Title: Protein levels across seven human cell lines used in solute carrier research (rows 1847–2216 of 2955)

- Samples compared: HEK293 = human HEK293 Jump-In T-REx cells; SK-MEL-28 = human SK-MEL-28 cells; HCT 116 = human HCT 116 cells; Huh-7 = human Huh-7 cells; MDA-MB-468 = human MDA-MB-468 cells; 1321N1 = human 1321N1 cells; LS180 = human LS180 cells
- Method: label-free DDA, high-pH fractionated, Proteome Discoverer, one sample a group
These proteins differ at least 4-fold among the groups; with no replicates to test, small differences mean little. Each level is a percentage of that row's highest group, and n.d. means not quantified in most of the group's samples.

Gene,Description,HEK293,SK-MEL-28,HCT 116,Huh-7,MDA-MB-468,1321N1,LS180
EPDR1,Mammalian ependymin-related protein 1,20,100,39,34,3,15,5
PEF1,Peflin,50,100,43,23,61,42,41
NOM1,Nucleolar MIF4G domain-containing protein 1,24,23,100,34,47,45,24
NT5C,"5'(3')-deoxyribonucleotidase, cytosolic type",29,21,100,33,89,78,94
FAM83B,Protein FAM83B,32,18,28,24,88,7,100
CDC34,Ubiquitin-conjugating enzyme E2 R1,78,28,74,100,25,73,19
SNAP29,Synaptosomal-associated protein 29,22,87,32,62,100,77,48
MRPL34,Large ribosomal subunit protein bL34m,12,100,27,22,28,29,56
DIPK2A,Divergent protein kinase domain 2A,23,31,45,100,14,33,46
MAP4K5,Mitogen-activated protein kinase kinase kinase kinase 5,76,56,100,34,28,70,20
RREB1,Ras-responsive element-binding protein 1,91,40,43,71,100,21,89
ABCC1,Multidrug resistance-associated protein 1,46,62,100,19,33,75,88
MARF1,Meiosis regulator and mRNA stability factor 1,22,26,21,24,100,65,18
POGLUT3,Protein O-glucosyltransferase 3,100,63,41,68,28,59,23
PIK3R1,Phosphatidylinositol 3-kinase regulatory subunit alpha,30,100,48,34,20,44,36
DGKZ,Diacylglycerol kinase zeta,100,10,30,65,29,49,23
PLD1,Phospholipase D1,10,56,17,100,10,9,20
ACTBL2,Beta-actin-like protein 2,16,34,26,75,44,100,54
ZNF600,Zinc finger protein 600,100,1,<1,6,<1,<1,<1
OFD1,Centriole and centriolar satellite protein OFD1,38,40,21,62,28,100,14
WBP4,WW domain-binding protein 4,16,11,26,100,19,23,25
TSPAN13,Tetraspanin-13,12,4,3,100,44,<1,24
TBC1D10A,TBC1 domain family member 10A,26,100,20,21,35,44,23
COBLL1,Cordon-bleu protein-like 1,41,54,18,100,66,41,39
SPECC1,Cytospin-B,58,100,33,61,61,40,21
BCAS3,BCAS3 microtubule associated cell migration factor,100,61,62,26,45,19,31
PROX1,Prospero homeobox protein 1,7,5,4,100,4,3,8
BLTP3A,Bridge-like lipid transfer protein family member 3A,38,53,47,100,49,22,43
TMT1A,Thiol S-methyltransferase TMT1A,100,3,4,86,19,5,22
ACP5,Tartrate-resistant acid phosphatase type 5,2,100,4,2,<1,4,1
VPS36,Vacuolar protein-sorting-associated protein 36,52,100,59,63,46,24,81
GHITM,Growth hormone-inducible transmembrane protein,31,11,22,24,100,13,84
ACP2,Lysosomal acid phosphatase,21,26,22,100,41,61,16
RNF113A,E3 ubiquitin-protein ligase RNF113A,37,44,20,40,100,17,36
ZBTB40,Zinc finger and BTB domain-containing protein 40,27,46,22,28,100,78,34
NFIC,Nuclear factor 1 C-type,36,100,94,17,53,69,44
CASP10,Caspase-10,10,23,7,12,100,5,16
BCAP29,B-cell receptor-associated protein 29,25,100,20,27,42,29,15
NEXN,Nexilin,20,7,5,81,43,100,5
GNA12,Guanine nucleotide-binding protein subunit alpha-12,11,23,100,26,5,14,10
COL18A1,Collagen alpha-1(XVIII) chain,11,3,12,100,17,15,5
ARHGEF40,Rho guanine nucleotide exchange factor 40,16,39,15,58,29,100,48
COA7,Cytochrome c oxidase assembly factor 7,37,36,47,28,92,23,100
L1CAM,Neural cell adhesion molecule L1,7,100,13,26,16,16,6
SLC12A4,Solute carrier family 12 member 4,21,38,14,100,34,28,16
YIF1B,Protein YIF1B,41,100,38,14,33,65,20
CEP250,Centrosome-associated protein CEP250,42,41,38,38,23,100,45
WWP1,NEDD4-like E3 ubiquitin-protein ligase WWP1,5,3,15,3,100,<1,64
SYDE1,Rho GTPase-activating protein SYDE1,11,68,13,47,5,100,8
BPHL,Serine hydrolase BPHL,87,28,26,39,100,12,72
SMAD4,Mothers against decapentaplegic homolog 4,100,26,65,89,4,64,63
PMS1,PMS1 protein homolog 1,89,34,12,39,56,100,29
CADPS,Calcium-dependent secretion activator 1,4,35,3,5,5,2,100
SMARCA2,SWI/SNF-related matrix-associated actin-dependent regulator of chromatin subfamily A member 2,64,49,20,10,71,100,93
ATP10B,Phospholipid-transporting ATPase VB,1,5,6,4,35,<1,100
GALK2,N-acetylgalactosamine kinase,17,14,7,25,21,10,100
AGPAT5,1-acyl-sn-glycerol-3-phosphate acyltransferase epsilon,20,62,100,24,37,18,79
LAMTOR3,Ragulator complex protein LAMTOR3,20,78,27,37,78,33,100
PAH,Phenylalanine-4-hydroxylase,2,1,1,100,14,<1,1
FADS1,Acyl-CoA (8-3)-desaturase,45,8,16,100,27,39,9
SLC25A4,ADP/ATP translocase 1,83,32,32,100,61,7,42
LRRC41,Leucine-rich repeat-containing protein 41,72,40,41,81,23,100,24
STX3,Syntaxin-3,10,95,27,100,41,10,30
MARCKSL1,MARCKS-related protein,28,50,26,62,55,4,100
TP53I3,Quinone oxidoreductase PIG3,44,100,14,80,64,98,22
ERI3,ERI1 exoribonuclease 3,50,56,60,23,100,40,62
GET4,Golgi to ER traffic protein 4 homolog,13,38,14,36,100,42,28
ERBB2,Receptor tyrosine-protein kinase erbB-2,78,16,35,73,24,27,100
GALM,Galactose mutarotase,53,68,28,100,10,59,58
GLRX,Glutaredoxin-1,16,100,9,28,28,29,43
SELENOH,Selenoprotein H,17,24,30,39,100,23,65
TMEM87A,Transmembrane protein 87A,18,100,52,54,57,34,26
PROS1,Vitamin K-dependent protein S,14,100,5,41,44,8,85
TMEM237,Transmembrane protein 237,33,43,10,31,21,100,4
CTTNBP2NL,CTTNBP2 N-terminal-like protein,35,55,52,41,100,81,24
PLAUR,Urokinase plasminogen activator surface receptor,55,52,31,2,26,100,5
GNAO1,Guanine nucleotide-binding protein G(o) subunit alpha,10,33,2,5,100,2,1
MARS2,"Methionine--tRNA ligase, mitochondrial",29,19,61,33,41,12,100
PAAF1,Proteasomal ATPase-associated factor 1,27,49,24,33,86,39,100
ZNF48,Zinc finger protein 48,15,3,19,8,4,100,17
CLGN,Calmegin,18,6,3,100,1,12,11
FKBP14,Peptidyl-prolyl cis-trans isomerase FKBP14,24,100,8,31,8,28,12
SEPTIN8,Septin-8,96,44,58,22,100,25,78
SRC,Proto-oncogene tyrosine-protein kinase Src,58,72,45,53,60,18,100
DOCK6,Dedicator of cytokinesis protein 6,24,13,29,61,63,13,100
CACTIN,Splicing factor Cactin,47,32,100,40,20,28,52
KIRREL1,Kin of IRRE-like protein 1,29,100,25,17,39,44,23
CCDC43,Coiled-coil domain-containing protein 43,57,100,38,47,29,61,12
SMN1,Survival motor neuron protein,69,43,100,44,22,32,22
DDR2,Discoidin domain-containing receptor 2,1,16,25,25,9,100,22
CELF2,CUGBP Elav-like family member 2,100,71,15,7,2,4,17
SP100,Nuclear autoantigen Sp-100,6,87,32,14,40,100,45
DLG5,Disks large homolog 5,46,17,45,48,100,68,43
ALG6,"Dolichyl pyrophosphate Man9GlcNAc2 alpha-1,3-glucosyltransferase",16,16,4,100,44,37,38
AP1S1,AP-1 complex subunit sigma-1A,23,22,29,100,32,45,63
FAHD1,"Oxaloacetate tautomerase FAHD1, mitochondrial",61,100,77,64,14,60,84
TDRKH,Tudor and KH domain-containing protein,32,22,10,20,100,18,31
PSMG4,Proteasome assembly chaperone 4,22,27,28,18,93,100,22
INSR,Insulin receptor,29,18,19,23,100,8,35
SZT2,KICSTOR complex protein SZT2,6,22,5,17,9,9,100
CCDC91,Coiled-coil domain-containing protein 91,72,23,76,63,100,32,28
LYPLAL1,Lysophospholipase-like protein 1,54,52,37,25,100,18,97
PPIL3,Peptidyl-prolyl cis-trans isomerase-like 3,60,49,48,33,25,52,100
MOSPD2,Motile sperm domain-containing protein 2,36,100,19,32,41,17,42
PHLPP1,PH domain leucine-rich repeat-containing protein phosphatase 1,100,31,10,20,10,18,16
SHPRH,E3 ubiquitin-protein ligase SHPRH,16,12,15,14,100,9,9
KLHDC4,Kelch domain-containing protein 4,95,12,90,32,38,40,100
ENPEP,Glutamyl aminopeptidase,20,<1,1,3,100,2,40
WIPF2,WAS/WASL-interacting protein family member 2,46,12,46,100,62,27,45
MB,Myoglobin,<1,21,1,<1,100,18,2
RABEPK,Rab9 effector protein with kelch motifs,74,63,100,35,21,59,28
HEATR5A,HEAT repeat-containing protein 5A,33,65,26,100,88,18,50
GCSH,"Glycine cleavage system H protein, mitochondrial",34,33,88,71,100,5,53
TSTD1,Thiosulfate:glutathione sulfurtransferase,3,10,36,3,100,2,32
TAP1,Antigen peptide transporter 1,38,53,17,18,100,10,57
UBR3,E3 ubiquitin-protein ligase UBR3,20,44,65,63,27,100,42
BASP1,Brain acid soluble protein 1,100,2,<1,<1,1,25,1
HLA-DRA,"HLA class II histocompatibility antigen, DR alpha chain",1,100,2,2,5,4,<1
STMN3,Stathmin-3,<1,<1,2,<1,<1,<1,100
SRGAP2,SLIT-ROBO Rho GTPase-activating protein 2,75,61,48,17,100,45,14
CEP290,Centrosomal protein of 290 kDa,79,100,24,27,85,47,11
PDE3A,"cGMP-inhibited 3',5'-cyclic phosphodiesterase 3A",3,16,2,100,15,4,17
MOCOS,Molybdenum cofactor sulfurase,10,2,12,5,100,17,32
EPHX2,Bifunctional epoxide hydrolase 2,3,7,30,99,6,9,100
MAPRE3,Microtubule-associated protein RP/EB family member 3,69,61,23,60,15,49,100
CPVL,Probable serine carboxypeptidase CPVL,100,45,19,25,30,4,4
OSBPL1A,Oxysterol-binding protein-related protein 1,32,46,14,8,56,100,86
GOLGA7,Golgin subfamily A member 7,31,31,27,100,40,18,33
RAB34,Ras-related protein Rab-34,55,30,26,75,22,100,9
EPHB3,Ephrin type-B receptor 3,4,11,5,4,33,14,100
CRYL1,Lambda-crystallin homolog,13,62,23,6,7,4,100
MOCS3,Adenylyltransferase and sulfurtransferase MOCS3,23,65,43,39,27,100,48
NDUFS4,"NADH dehydrogenase [ubiquinone] iron-sulfur protein 4, mitochondrial",63,42,65,33,48,18,100
HTRA2,"Serine protease HTRA2, mitochondrial",30,14,22,24,36,100,29
COQ7,"NADPH-dependent 3-demethoxyubiquinone 3-hydroxylase, mitochondrial",21,32,32,13,100,21,45
ADO,2-aminoethanethiol dioxygenase,94,57,62,100,27,24,49
PHKB,Phosphorylase b kinase regulatory subunit beta,60,39,25,58,100,46,36
SCRN2,Secernin-2,23,2,41,12,100,34,48
ATP5IF1,"ATPase inhibitor, mitochondrial",15,23,27,11,26,5,100
DDX19A,ATP-dependent RNA helicase DDX19A,15,26,69,55,39,100,61
CTU2,Cytoplasmic tRNA 2-thiolation protein 2,25,17,100,31,27,42,28
TPM2,Tropomyosin beta chain,2,<1,100,73,45,<1,17
SIGIRR,Single Ig IL-1-related receptor,9,<1,10,3,37,3,100
GPC1,Glypican-1,14,10,60,7,6,100,10
RLBP1,Retinaldehyde-binding protein 1,5,100,3,2,4,4,3
ARID3B,AT-rich interactive domain-containing protein 3B,71,5,8,100,15,7,7
PRKCA,Protein kinase C alpha type,54,7,18,28,13,100,38
CAVIN2,Caveolae-associated protein 2,4,2,1,27,<1,100,2
DMD,Dystrophin,72,14,15,51,37,100,8
NUDT15,Nucleotide triphosphate diphosphatase NUDT15,17,30,63,100,21,39,22
STXBP5,Syntaxin-binding protein 5,35,100,18,74,26,54,67
GNAI1,Guanine nucleotide-binding protein G(i) subunit alpha-1,85,38,100,36,35,12,28
ARRB2,Beta-arrestin-2,100,13,42,21,10,39,41
PSMB9,Proteasome subunit beta type-9,8,37,6,9,100,3,14
TRAF3IP2,E3 ubiquitin ligase TRAF3IP2,15,23,100,23,10,6,18
EXD2,Exonuclease 3'-5' domain-containing protein 2,100,44,37,18,20,12,33
STBD1,Starch-binding domain-containing protein 1,11,29,23,100,56,17,53
NXN,Nucleoredoxin,39,2,100,6,27,5,9
GUSB,Beta-glucuronidase,40,17,18,19,49,54,100
PLEKHO2,Pleckstrin homology domain-containing family O member 2,6,100,7,11,5,16,9
KDSR,3-ketodihydrosphingosine reductase,47,100,64,19,53,46,57
GMIP,GEM-interacting protein,21,65,22,28,100,47,73
HMGN5,High mobility group nucleosome-binding domain-containing protein 5,51,38,8,4,32,19,100
SPIN1,Spindlin-1,55,28,55,37,49,100,24
CCDC9,Coiled-coil domain-containing protein 9,19,71,54,79,100,49,40
LYRM7,Complex III assembly factor LYRM7,52,68,62,100,23,65,68
HSPG2,Basement membrane-specific heparan sulfate proteoglycan core protein,13,100,20,88,47,92,42
RDH13,Retinol dehydrogenase 13,33,68,74,52,58,19,100
BCKDHB,"2-oxoisovalerate dehydrogenase subunit beta, mitochondrial",47,21,15,47,100,18,87
ERCC5,DNA excision repair protein ERCC-5,25,52,14,26,61,100,57
CHD7,Chromodomain-helicase-DNA-binding protein 7,58,31,45,100,23,37,44
HDAC7,Histone deacetylase 7,27,11,24,50,44,100,45
NUBPL,Iron-sulfur cluster transfer protein NUBPL,72,28,14,100,10,26,10
GRN,Progranulin,48,99,69,44,85,24,100
RAB38,Ras-related protein Rab-38,3,100,3,5,4,2,5
PPT2,Lysosomal thioesterase PPT2,22,100,5,9,22,3,11
DECR2,"Peroxisomal 2,4-dienoyl-CoA reductase [(3E)-enoyl-CoA-producing]",30,100,18,84,36,22,50
ADGRL2,Adhesion G protein-coupled receptor L2,62,12,7,100,41,42,5
AS3MT,Arsenite methyltransferase,96,2,6,100,3,20,4
TTC38,Tetratricopeptide repeat protein 38,100,55,30,63,48,21,65
GPAA1,GPI-anchor transamidase component GPAA1,15,71,29,43,100,23,41
TIMM8A,Mitochondrial import inner membrane translocase subunit Tim8 A,6,22,37,24,99,32,100
MYADM,Myeloid-associated differentiation marker,4,15,52,100,37,31,35
CASZ1,Zinc finger protein castor homolog 1,17,24,9,17,100,8,71
VPS35L,VPS35 endosomal protein-sorting factor-like,78,100,34,33,13,10,64
IFIT5,Interferon-induced protein with tetratricopeptide repeats 5,100,38,46,12,52,23,37
ZFP36L2,mRNA decay activator protein ZFP36L2,20,15,15,22,24,100,55
SCARB1,Scavenger receptor class B member 1,54,21,80,100,50,38,53
WDR13,WD repeat-containing protein 13,48,82,35,63,38,23,100
GEMIN2,Gem-associated protein 2,100,24,29,38,42,24,20
IRS2,Insulin receptor substrate 2,51,31,32,20,20,12,100
CUTA,Protein CutA,18,35,21,34,100,62,44
CCDC90B,"Coiled-coil domain-containing protein 90B, mitochondrial",12,56,19,18,100,15,23
HAUS8,HAUS augmin-like complex subunit 8,44,21,40,100,16,18,17
MGAT2,"Alpha-1,6-mannosyl-glycoprotein 2-beta-N-acetylglucosaminyltransferase",74,45,38,100,18,65,42
SKP2,S-phase kinase-associated protein 2,63,33,30,100,24,78,14
TMEM97,Sigma intracellular receptor 2,10,7,8,100,15,9,39
RPS6KB1,Ribosomal protein S6 kinase beta-1,72,22,100,30,29,56,39
CHKA,Choline kinase alpha,29,17,10,100,77,19,6
TTYH2,Protein tweety homolog 2,4,100,<1,3,2,14,2
PIKFYVE,1-phosphatidylinositol 3-phosphate 5-kinase,100,74,23,41,27,61,39
TAF8,Transcription initiation factor TFIID subunit 8,28,8,27,4,11,100,5
CPA4,Carboxypeptidase A4,<1,3,24,3,54,100,2
APOOL,MICOS complex subunit MIC27,22,93,35,19,71,53,100
SOWAHC,Ankyrin repeat domain-containing protein SOWAHC,40,64,30,46,100,50,23
TSPYL1,Testis-specific Y-encoded-like protein 1,70,46,100,72,16,59,16
TPPP,Tubulin polymerization-promoting protein,2,100,10,5,2,4,26
ZC3HAV1L,Zinc finger CCCH-type antiviral protein 1-like,9,65,33,100,54,18,48
ACE,Angiotensin-converting enzyme,<1,n.d.,n.d.,n.d.,<1,100,4
GPR89B,Golgi pH regulator B,14,17,78,36,100,12,44
ZFAND1,AN1-type zinc finger protein 1,15,27,100,14,9,22,20
CLPTM1L,Lipid scramblase CLPTM1L,83,48,48,31,100,39,20
ECM1,Extracellular matrix protein 1,16,100,3,5,40,29,11
NRCAM,Neuronal cell adhesion molecule,31,74,5,100,17,6,8
PCTP,Phosphatidylcholine transfer protein,18,22,23,94,13,100,11
COL11A1,Collagen alpha-1(XI) chain,59,11,3,4,3,100,15
NCOA4,Nuclear receptor coactivator 4,4,54,38,100,13,7,17
RNF126,E3 ubiquitin-protein ligase RNF126,51,51,100,70,20,47,73
THBS1,Thrombospondin-1,11,18,22,100,28,20,6
DEPTOR,DEP domain-containing mTOR-interacting protein,10,8,3,2,5,3,100
PTPN6,Tyrosine-protein phosphatase non-receptor type 6,34,27,40,31,84,18,100
DYNC2H1,Cytoplasmic dynein 2 heavy chain 1,100,21,27,17,76,46,31
ABCB7,"Iron-sulfur clusters transporter ABCB7, mitochondrial",100,33,28,12,64,25,50
CNRIP1,CB1 cannabinoid receptor-interacting protein 1,12,70,3,8,<1,100,2
MICAL2,[F-actin]-monooxygenase MICAL2,19,10,22,100,13,84,55
TNFRSF21,Tumor necrosis factor receptor superfamily member 21,11,2,6,100,8,11,3
BPGM,Bisphosphoglycerate mutase,34,30,12,76,100,18,9
SH3BGRL,Adapter SH3BGRL,27,100,30,7,80,35,72
SARM1,NAD(+) hydrolase SARM1,76,56,5,9,11,100,5
TOP3B,DNA topoisomerase 3-beta-1,63,25,36,100,43,15,35
SLC16A6,Monocarboxylate transporter 7,<1,100,2,1,6,4,1
CHCHD6,MICOS complex subunit MIC25,22,64,23,38,57,25,100
SDSL,Serine dehydratase-like,95,48,53,39,49,15,100
PPP1R14B,Protein phosphatase 1 regulatory subunit 14B,56,24,67,66,100,67,86
GLMP,Glycosylated lysosomal membrane protein,15,100,4,52,7,25,10
RPE,Ribulose-phosphate 3-epimerase,19,100,22,24,36,38,53
CD14,Monocyte differentiation antigen CD14,4,<1,<1,1,100,4,2
CHST13,Carbohydrate sulfotransferase 13,4,4,<1,100,2,<1,1
CHRAC1,Chromatin accessibility complex protein 1,18,19,44,13,31,100,25
GMPR,GMP reductase 1,46,100,22,6,6,10,7
GSTM2,Glutathione S-transferase Mu 2,3,100,5,23,8,10,3
STX4,Syntaxin-4,33,74,23,57,69,100,94
SPRYD4,SPRY domain-containing protein 4,48,20,12,58,45,17,100
STX10,Syntaxin-10,46,48,44,15,30,100,24
SEC14L1,SEC14-like protein 1,19,17,21,96,33,100,48
PALMD,Palmdelphin,24,1,1,100,65,2,5
MGST3,"Glutathione S-transferase 3, mitochondrial",100,3,3,4,20,3,44
ZNF646,Zinc finger protein 646,23,100,5,4,13,9,8
HAUS7,HAUS augmin-like complex subunit 7,44,46,32,100,13,35,17
NIPSNAP3A,Protein NipSnap homolog 3A,48,53,15,33,70,13,100
OCLN,Occludin,70,11,52,27,100,3,63
WIPF1,WAS/WASL-interacting protein family member 1,5,100,4,14,<1,20,2
HIRIP3,HIRA-interacting protein 3,62,34,52,28,13,100,35
MTMR12,Myotubularin-related protein 12,51,100,39,29,54,25,32
ALPP,"Alkaline phosphatase, placental type",2,1,2,3,100,3,10
NDUFAF7,"Protein arginine methyltransferase NDUFAF7, mitochondrial",35,100,21,39,84,98,59
DLC1,Rho GTPase-activating protein 7,14,5,11,22,5,100,13
TRAPPC9,Trafficking protein particle complex subunit 9,36,43,36,36,100,22,59
MXRA8,Matrix remodeling-associated protein 8,8,1,<1,100,3,3,1
PPIC,Peptidyl-prolyl cis-trans isomerase C,36,18,31,59,100,28,35
ALKBH2,DNA oxidative demethylase ALKBH2,100,24,21,7,11,60,15
MLH1,DNA mismatch repair protein Mlh1,82,40,20,49,100,61,13
TARBP1,tRNA (guanosine(18)-2'-O)-methyltransferase TARBP1,100,14,7,21,72,47,29
TIAM1,Rho guanine nucleotide exchange factor TIAM1,44,23,45,11,100,12,9
DSC2,Desmocollin-2,12,26,100,26,74,22,43
CDCA7L,Cell division cycle-associated 7-like protein,13,12,100,13,51,28,21
SNX30,Sorting nexin-30,52,100,28,42,18,24,22
EEPD1,Endonuclease/exonuclease/phosphatase family domain-containing protein 1,83,32,10,62,15,27,100
GPRC5A,Retinoic acid-induced protein 3,27,1,84,5,34,19,100
EVPL,Envoplakin,63,10,100,21,26,15,97
RHOB,Rho-related GTP-binding protein RhoB,49,100,11,80,2,26,10
KMT2B,Histone-lysine N-methyltransferase 2B,100,30,31,50,47,33,15
MAPKAPK3,MAP kinase-activated protein kinase 3,14,16,51,10,52,100,19
FAM169A,Soluble lamin-associated protein of 75 kDa,100,43,66,68,7,12,54
MICALL2,MICAL-like protein 2,4,20,30,19,43,30,100
EPB41L5,Band 4.1-like protein 5,35,34,24,100,40,19,38
CPQ,Carboxypeptidase Q,55,100,3,30,4,22,12
NDRG2,Protein NDRG2,26,13,27,46,38,12,100
ADA,Adenosine deaminase,45,21,28,18,69,100,81
CERCAM,Inactive glycosyltransferase 25 family member 3,18,6,100,12,3,22,2
TRADD,Tumor necrosis factor receptor type 1-associated DEATH domain protein,21,41,23,14,70,100,27
SYNJ2,Synaptojanin-2,28,93,39,100,16,50,31
FAM151A,Protein FAM151A,1,1,2,100,<1,<1,<1
NME3,Nucleoside diphosphate kinase 3,73,46,33,20,53,8,100
RADX,RPA-related protein RADX,100,7,14,4,12,5,14
MET,Hepatocyte growth factor receptor,36,20,100,70,48,86,77
FBXO38,F-box only protein 38,17,20,24,74,100,28,46
GGT1,Glutathione hydrolase 1 proenzyme,29,14,9,100,12,3,45
EIF1AD,Probable RNA-binding protein EIF1AD,27,12,81,11,100,41,21
NCK2,Cytoplasmic protein NCK2,27,100,32,75,66,21,39
PHF14,PHD finger protein 14,51,100,15,36,83,62,83
CSTF2T,Cleavage stimulation factor subunit 2 tau variant,100,28,51,61,18,78,12
MYO9A,Unconventional myosin-IXa,34,30,24,100,25,60,16
DNMT3A,DNA (cytosine-5)-methyltransferase 3A,28,24,15,70,39,100,11
INTS10,Integrator complex subunit 10,16,34,85,26,33,100,56
PIEZO1,Piezo-type mechanosensitive ion channel component 1,35,27,10,46,54,44,100
FBLN1,Fibulin-1,8,100,10,39,49,24,2
SFXN4,Sideroflexin-4,100,12,44,77,37,33,32
SLC30A9,"Proton-coupled zinc antiporter SLC30A9, mitochondrial",29,34,16,100,9,17,46
NDE1,Nuclear distribution protein nudE homolog 1,20,93,41,22,84,100,27
TRIM38,E3 ubiquitin-protein ligase TRIM38,12,46,15,11,100,20,19
SLC33A1,Acetyl-coenzyme A transporter 1,30,100,14,23,45,18,61
OARD1,ADP-ribose glycohydrolase OARD1,22,39,51,20,100,12,35
INPP4B,Inositol polyphosphate 4-phosphatase type II,7,83,17,9,100,59,36
SPDL1,Protein Spindly,35,49,32,47,41,100,13
TRIM65,E3 ubiquitin-protein ligase TRIM65,50,100,35,2,83,57,47
PSMB10,Proteasome subunit beta type-10,3,9,3,<1,100,2,33
GSTZ1,Maleylacetoacetate isomerase,100,28,36,22,34,27,68
RAP2B,Ras-related protein Rap-2b,8,100,64,29,21,60,27
KCTD3,BTB/POZ domain-containing protein KCTD3,29,21,46,25,40,100,32
MBNL1,Muscleblind-like protein 1,21,100,39,24,34,53,48
PRMT3,Protein arginine N-methyltransferase 3,100,93,100,43,24,92,51
AK6,Adenylate kinase isoenzyme 6,59,63,43,84,20,100,20
UPF3A,Regulator of nonsense transcripts 3A,4,5,5,100,<1,10,6
ATG14,Beclin 1-associated autophagy-related key regulator,58,100,17,18,5,29,27
SERPINB8,Serpin B8,8,100,7,2,8,77,44
ZBTB10,Zinc finger and BTB domain-containing protein 10,68,30,100,61,32,21,4
HDAC6,Protein deacetylase HDAC6,35,32,51,87,45,19,100
PTER,N-acetyltaurine hydrolase,27,45,75,57,13,4,100
GSTT1,Glutathione S-transferase theta-1,1,7,2,<1,<1,10,100
WRAP53,Telomerase Cajal body protein 1,82,58,100,30,12,49,28
ZNF706,Zinc finger protein 706,26,41,17,20,100,18,36
HSD17B2,17-beta-hydroxysteroid dehydrogenase type 2,<1,2,4,14,100,1,<1
PLA2G4A,Cytosolic phospholipase A2,9,100,42,91,15,52,83
CLMN,Calmin,22,100,67,13,71,31,30
METTL26,Methyltransferase-like 26,18,35,36,14,44,19,100
KIF5C,Kinesin heavy chain isoform 5C,100,6,14,37,11,99,15
SULT1A1,Sulfotransferase 1A1,100,<1,7,10,11,2,39
PEX6,Peroxisomal ATPase PEX6,100,27,84,20,70,69,71
ISCA2,"Iron-sulfur cluster assembly 2 homolog, mitochondrial",15,100,19,15,7,9,12
DHRS7B,Dehydrogenase/reductase SDR family member 7B,39,40,16,43,71,17,100
ALG1,Chitobiosyldiphosphodolichol beta-mannosyltransferase,29,100,83,44,28,20,39
MRFAP1L2,MORF4 family associated protein 1 like 2,1,65,n.d.,100,n.d.,15,<1
SORBS2,Sorbin and SH3 domain-containing protein 2,16,20,3,18,21,20,100
LIMK1,LIM domain kinase 1,22,100,17,5,13,18,18
CDS2,Phosphatidate cytidylyltransferase 2,16,100,8,39,44,7,9
ICA1,Islet cell autoantigen 1,9,5,14,17,100,9,48
BAK1,Bcl-2 homologous antagonist/killer,100,22,6,6,38,7,9
ASGR2,Asialoglycoprotein receptor 2,6,2,4,100,5,3,2
CETN2,Centrin-2,55,54,33,40,82,18,100
RAB33B,Ras-related protein Rab-33B,36,9,15,100,20,26,36
BTN2A1,Butyrophilin subfamily 2 member A1,16,40,24,30,100,25,24
PDK3,"[Pyruvate dehydrogenase (acetyl-transferring)] kinase isozyme 3, mitochondrial",70,100,13,28,68,8,70
FAM136A,Protein FAM136A,37,27,32,100,42,23,63
GLRX5,"Glutaredoxin-related protein 5, mitochondrial",59,31,72,100,22,41,69
THY1,Thy-1 membrane glycoprotein,<1,2,1,1,3,100,10
JUN,Transcription factor Jun,21,7,5,50,6,100,42
MST1R,Macrophage-stimulating protein receptor,6,4,15,4,24,3,100
HAUS1,HAUS augmin-like complex subunit 1,67,25,85,71,50,100,34
DYNLT1,Dynein light chain Tctex-type 1,27,50,21,40,100,42,36
TPBG,Trophoblast glycoprotein,18,11,14,17,100,37,20
COQ9,"Ubiquinone biosynthesis protein COQ9, mitochondrial",47,63,23,30,100,54,75
CNTNAP1,Contactin-associated protein 1,14,10,22,16,4,100,20
TCF12,Transcription factor 12,23,9,63,38,100,58,41
SNX17,Sorting nexin-17,66,77,74,66,24,100,14
MITF,Microphthalmia-associated transcription factor,2,100,2,4,<1,8,2
PROCR,Endothelial protein C receptor,36,64,76,5,3,100,29
SLC25A20,Mitochondrial carnitine/acylcarnitine carrier protein,37,57,39,100,45,24,54
PARP12,Protein mono-ADP-ribosyltransferase PARP12,31,19,22,100,19,33,28
SLBP,Histone RNA hairpin-binding protein,42,19,100,51,43,27,68
FAM32A,Protein FAM32A,32,23,20,22,100,43,27
ARPIN,Arpin,100,38,33,40,79,23,91
DPYSL4,Dihydropyrimidinase-related protein 4,17,20,16,17,2,100,5
CLSPN,Claspin,61,62,77,46,73,100,23
SIRT5,"NAD-dependent protein deacylase sirtuin-5, mitochondrial",34,46,65,50,100,17,92
C9orf72,Guanine nucleotide exchange factor C9orf72,13,3,7,2,3,100,5
MPP1,55 kDa erythrocyte membrane protein,100,82,34,54,6,35,47
AJUBA,LIM domain-containing protein ajuba,10,25,52,100,64,77,96
ZNHIT6,Box C/D snoRNA protein 1,57,54,67,46,68,100,25
OTUD7B,OTU domain-containing protein 7B,36,100,64,49,97,22,25